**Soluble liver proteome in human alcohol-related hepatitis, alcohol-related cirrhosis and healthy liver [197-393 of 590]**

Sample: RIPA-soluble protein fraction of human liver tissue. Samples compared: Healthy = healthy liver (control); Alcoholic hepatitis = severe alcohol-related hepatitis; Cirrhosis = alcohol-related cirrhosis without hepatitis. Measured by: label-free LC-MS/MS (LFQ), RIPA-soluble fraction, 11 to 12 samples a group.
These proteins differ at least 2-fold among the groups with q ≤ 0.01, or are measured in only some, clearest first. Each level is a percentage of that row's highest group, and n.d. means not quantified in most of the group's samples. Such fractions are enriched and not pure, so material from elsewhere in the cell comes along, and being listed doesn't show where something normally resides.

gene	name	Healthy	Alcoholic hepatitis	Cirrhosis
CYP2C19	Cytochrome P450 2C19	100	17	66
S100A10	Protein S100-A10	19	100	88
PON1	Serum paraoxonase/arylesterase 1	100	18	57
RIDA	2-iminobutanoate/2-iminopropanoate deaminase	100	33	56
LCN2	Neutrophil gelatinase-associated lipocalin	14	100	18
ALDOB	Fructose-bisphosphate aldolase B	100	29	60
NADK2	NAD kinase 2, mitochondrial	100	32	50
SOD2	Superoxide dismutase [Mn], mitochondrial	30	100	45
COL6A1	Collagen alpha-1(VI) chain	17	100	62
SHMT1	Serine hydroxymethyltransferase, cytosolic	100	21	45
FAH	Fumarylacetoacetase	100	29	61
TPM3	Tropomyosin alpha-3 chain	28	100	72
GGT5	Glutathione hydrolase 5 proenzyme	30	100	97
COL3A1	Collagen alpha-1(III) chain	11	100	73
KRT18	Keratin, type I cytoskeletal 18	30	100	64
ECHS1	Enoyl-CoA hydratase, mitochondrial	100	32	48
CYP4F2	Cytochrome P450 4F2	100	22	48
GSTP1	Glutathione S-transferase P	25	100	74
CYP4F12	Cytochrome P450 4F12	100	18	33
UGT2B10/UGT2B28	UDP-glucuronosyltransferase 2B10	100	18	67
KLKB1	Plasma kallikrein	100	21	25
EPHX2	Bifunctional epoxide hydrolase 2	100	23	57
COL14A1	Collagen alpha-1(XIV) chain	17	100	42
CYP4F3	Cytochrome P450 4F3	100	24	53
FAM162A	Protein FAM162A	100	23	62
LAMA5	Laminin subunit alpha-5	16	100	60
GALT	Galactose-1-phosphate uridylyltransferase	100	30	60
HPX	Hemopexin	100	19	27
TPM2	Tropomyosin beta chain	26	100	73
PXDN	Peroxidasin homolog	13	100	15
HPGD	15-hydroxyprostaglandin dehydrogenase [NAD(+)]	100	24	83
PON3	Serum paraoxonase/lactonase 3	100	19	38
QPRT	Nicotinate-nucleotide pyrophosphorylase [carboxylating]	100	30	40
SEPTIN7	Septin-7	35	100	97
DAO	D-amino-acid oxidase	100	25	56
SLC25A12	Electrogenic aspartate/glutamate antiporter SLC25A12, mitochondrial	100	33	37
ACSM2A	Acyl-coenzyme A synthetase ACSM2A, mitochondrial	100	25	41
LCP1	Plastin-2	30	100	60
DPP4	Dipeptidyl peptidase 4	100	53	28
VCL	Vinculin	34	100	99
GLYATL1	Glycine N-acyltransferase-like protein 1	100	32	41
ACOX2	Peroxisomal acyl-coenzyme A oxidase 2	100	23	62
MMP9	Matrix metalloproteinase-9	n.d.	100	11
GLG1	Golgi apparatus protein 1	33	100	61
GCLC	Glutamate--cysteine ligase catalytic subunit	100	26	60
IDH1	Isocitrate dehydrogenase [NADP] cytoplasmic	100	38	59
FN1	Fibronectin	30	100	42
UGT2B4	UDP-glucuronosyltransferase 2B4	100	26	50
ACSM2B	Acyl-coenzyme A synthetase ACSM2B, mitochondrial	100	27	47
S100A8	Protein S100-A8	11	100	22
LIMS1	LIM and senescent cell antigen-like-containing domain protein 1	33	100	91
C1QA	Complement C1q subcomponent subunit A	25	100	76
ANXA11	Annexin A11	34	100	78
NIT2	Omega-amidase NIT2	100	40	52
SH3BGRL3	SH3 domain-binding glutamic acid-rich-like protein 3	28	100	77
GALE	UDP-glucose 4-epimerase	100	32	77
PRDX5	Peroxiredoxin-5, mitochondrial	100	34	68
C1QB	Complement C1q subcomponent subunit B	24	100	67
SEPTIN11	Septin-11	34	100	96
HSPB6	Heat shock protein beta-6	13	100	94
ALDH9A1	4-trimethylaminobutyraldehyde dehydrogenase	100	40	58
PLEC	Plectin	33	100	64
LUM	Lumican	23	100	89
PHYH	Phytanoyl-CoA dioxygenase, peroxisomal	100	31	36
DEFA1	Neutrophil defensin 1	18	100	14
GCDH	Glutaryl-CoA dehydrogenase, mitochondrial	100	25	61
DEFA3	Neutrophil defensin 3	18	100	14
TLN2	Talin-2	36	100	83
FLNC	Filamin-C	29	100	74
MYL6	Myosin light polypeptide 6	33	100	76
GCHFR	GTP cyclohydrolase 1 feedback regulatory protein	100	34	58
SEPTIN8	Septin-8	28	100	73
CD63	CD63 antigen	20	100	59
ECH1	Delta(3,5)-Delta(2,4)-dienoyl-CoA isomerase, mitochondrial	100	40	47
GPHN	Gephyrin	100	36	56
PRPSAP1	Phosphoribosyl pyrophosphate synthase-associated protein 1	100	36	48
FAHD2A/FAHD2B	Oxaloacetate tautomerase FAHD2A, mitochondrial	100	34	55
FCGR2B/FCGR2C	Low affinity immunoglobulin gamma Fc region receptor II-b	100	62	23
LSS	Lanosterol synthase	100	31	40
KRT8	Keratin, type II cytoskeletal 8	36	100	62
NAPRT	Nicotinate phosphoribosyltransferase	100	39	56
HADH	Hydroxyacyl-coenzyme A dehydrogenase, mitochondrial	100	35	49
ADK	Adenosine kinase	100	40	58
SERPINF1	Pigment epithelium-derived factor	28	100	48
HAL	Histidine ammonia-lyase	27	47	100
BLVRB	Flavin reductase (NADPH)	100	37	62
PTPRC	Receptor-type tyrosine-protein phosphatase C	25	100	43
CTSH	Pro-cathepsin H	48	100	33
HBG2	Hemoglobin subunit gamma-2	100	18	55
ENO3	Beta-enolase	100	35	35
CYB5A	Cytochrome b5	100	33	78
SOD1	Superoxide dismutase [Cu-Zn]	100	39	60
LXN	Latexin	15	100	46
DDT/DDTL	D-dopachrome decarboxylase	100	26	33
UGP2	UTP--glucose-1-phosphate uridylyltransferase	100	35	77
GSTT1	Glutathione S-transferase theta-1	100	21	58
TPP1	Tripeptidyl-peptidase 1	36	100	36
CTSL	Procathepsin L	35	100	47
NDRG2	Protein NDRG2	100	30	70
CAP1	Adenylyl cyclase-associated protein 1	38	100	70
AKR7A3	Aldo-keto reductase family 7 member A3	100	30	55
CD163	Scavenger receptor cysteine-rich type 1 protein M130	37	100	46
CYP2D6/CYP2D7	Cytochrome P450 2D6	100	20	67
SLC27A2	Long-chain fatty acid transport protein 2	100	31	74
SAT2	Thialysine N-epsilon-acetyltransferase	100	27	56
HNRNPUL2	Heterogeneous nuclear ribonucleoprotein U-like protein 2	33	100	66
PYGL	Glycogen phosphorylase, liver form	100	31	70
EPHX1	Epoxide hydrolase 1	100	31	67
STX7	Syntaxin-7	29	100	54
SIAE	Sialate O-acetylesterase	30	100	43
MPST	3-mercaptopyruvate sulfurtransferase	100	40	66
SLC4A1	Band 3 anion transport protein	100	20	40
ARPC2	Actin-related protein 2/3 complex subunit 2	44	100	88
HDHD3	Haloacid dehalogenase-like hydrolase domain-containing protein 3	100	42	67
AKR1A1	Aldo-keto reductase family 1 member A1	100	39	62
RNASET2	Ribonuclease T2	38	100	47
ANXA4	Annexin A4	35	98	100
HLA-DRA	HLA class II histocompatibility antigen, DR alpha chain	28	100	44
HBB	Hemoglobin subunit beta	100	22	44
HSD17B10	3-hydroxyacyl-CoA dehydrogenase type-2	100	39	71
FDPS	Farnesyl pyrophosphate synthase	100	31	39
NUMA1	Nuclear mitotic apparatus protein 1	36	100	81
PCBD1	Pterin-4-alpha-carbinolamine dehydratase	100	42	61
ACOT9	Acyl-coenzyme A thioesterase 9, mitochondrial	43	100	89
PPT1	Palmitoyl-protein thioesterase 1	41	100	31
ACAT1	Acetyl-CoA acetyltransferase, mitochondrial	100	37	49
LAMA2	Laminin subunit alpha-2	n.d.	100	32
MARCKS	Myristoylated alanine-rich C-kinase substrate	24	100	59
SLC25A13	Electrogenic aspartate/glutamate antiporter SLC25A13, mitochondrial	100	26	33
ARHGDIB	Rho GDP-dissociation inhibitor 2	32	100	81
ACADS	Short-chain specific acyl-CoA dehydrogenase, mitochondrial	100	31	50
AOX1	Aldehyde oxidase	100	35	36
LMNA	Prelamin-A/C	40	78	100
HINT2	Adenosine 5'-monophosphoramidase HINT2	100	33	58
PCK2	Phosphoenolpyruvate carboxykinase [GTP], mitochondrial	100	20	54
PPIF	Peptidyl-prolyl cis-trans isomerase F, mitochondrial	100	42	37
ALDOA	Fructose-bisphosphate aldolase A	33	100	79
PCYT2	Ethanolamine-phosphate cytidylyltransferase	100	38	49
AK4	Adenylate kinase 4, mitochondrial	100	27	90
FTH1	Ferritin heavy chain	16	58	100
LPP	Lipoma-preferred partner	43	98	100
AMT	Aminomethyltransferase, mitochondrial	100	23	39
TES	Testin	28	100	49
BLVRA	Biliverdin reductase A	21	100	43
HBE1	Hemoglobin subunit epsilon	100	18	40
TAGLN2	Transgelin-2	33	100	72
HBD	Hemoglobin subunit delta	100	22	41
TXNRD1	Thioredoxin reductase 1, cytoplasmic	34	100	51
UGDH	UDP-glucose 6-dehydrogenase	100	38	52
ABAT	4-aminobutyrate aminotransferase, mitochondrial	100	30	63
HRG	Histidine-rich glycoprotein	100	25	70
SEPTIN2	Septin-2	44	100	86
DHRS4/DHRS4L2	Dehydrogenase/reductase SDR family member 4	100	26	54
AKR1C3	Aldo-keto reductase family 1 member C3	100	38	67
ARHGAP1	Rho GTPase-activating protein 1	41	100	96
LMNB2	Lamin-B2	38	94	100
PDZK1	Na(+)/H(+) exchange regulatory cofactor NHE-RF3	100	38	55
FABP4	Fatty acid-binding protein, adipocyte	n.d.	29	100
IDH2	Isocitrate dehydrogenase [NADP], mitochondrial	100	36	54
M6PR	Cation-dependent mannose-6-phosphate receptor	40	100	48
ASS1	Argininosuccinate synthase	100	33	91
CKAP4	Cytoskeleton-associated protein 4	49	100	66
DNASE2	Deoxyribonuclease-2-alpha	31	100	49
TACO1	Translational activator of cytochrome c oxidase 1	100	37	38
PRCP	Lysosomal Pro-X carboxypeptidase	43	100	31
YWHAZ	14-3-3 protein zeta/delta	40	100	85
LAMB2	Laminin subunit beta-2	29	100	55
SET/SETSIP	Protein SET	42	100	81
ACY1	Aminoacylase-1	100	45	63
CFD	Complement factor D	n.d.	100	26
UBA52/UBB/UBC	Ubiquitin-ribosomal protein eL40 fusion protein	43	100	62
GC	Vitamin D-binding protein	100	33	60
ACSS2	Acetyl-coenzyme A synthetase, cytoplasmic	100	21	30
CBS	Cystathionine beta-synthase	100	40	70
GATM	Glycine amidinotransferase, mitochondrial	100	31	66
MMUT	Methylmalonyl-CoA mutase, mitochondrial	100	41	77
GGCX	Vitamin K-dependent gamma-carboxylase	51	27	100
BBOX1	Gamma-butyrobetaine dioxygenase	100	n.d.	30
RDH11	Retinol dehydrogenase 11	100	26	77
ARPC1B	Actin-related protein 2/3 complex subunit 1B	47	100	77
SCP2	Sterol carrier protein 2	100	36	68
MSN	Moesin	40	100	58
TAPBP	Tapasin	32	100	75
GRB2	Growth factor receptor-bound protein 2	40	100	57
TBCA	Tubulin-specific chaperone A	100	32	88
HNRNPUL1	Heterogeneous nuclear ribonucleoprotein U-like protein 1	41	94	100
LGALS4	Galectin-4	28	71	100
AHSG	Alpha-2-HS-glycoprotein	100	27	77
HAGH	Hydroxyacylglutathione hydrolase, mitochondrial	100	44	58
ALDH5A1	Succinate-semialdehyde dehydrogenase, mitochondrial	100	39	58
GSTT2B/GSTT2	Glutathione S-transferase theta-2B	100	32	46
TTR	Transthyretin	100	26	40
PGRMC1	Membrane-associated progesterone receptor component 1	100	45	75
TIMM8A	Mitochondrial import inner membrane translocase subunit Tim8 A	100	38	63
TF	Serotransferrin	100	39	93
TM7SF2	Delta(14)-sterol reductase TM7SF2	100	32	53
FBP1	Fructose-1,6-bisphosphatase 1	100	44	73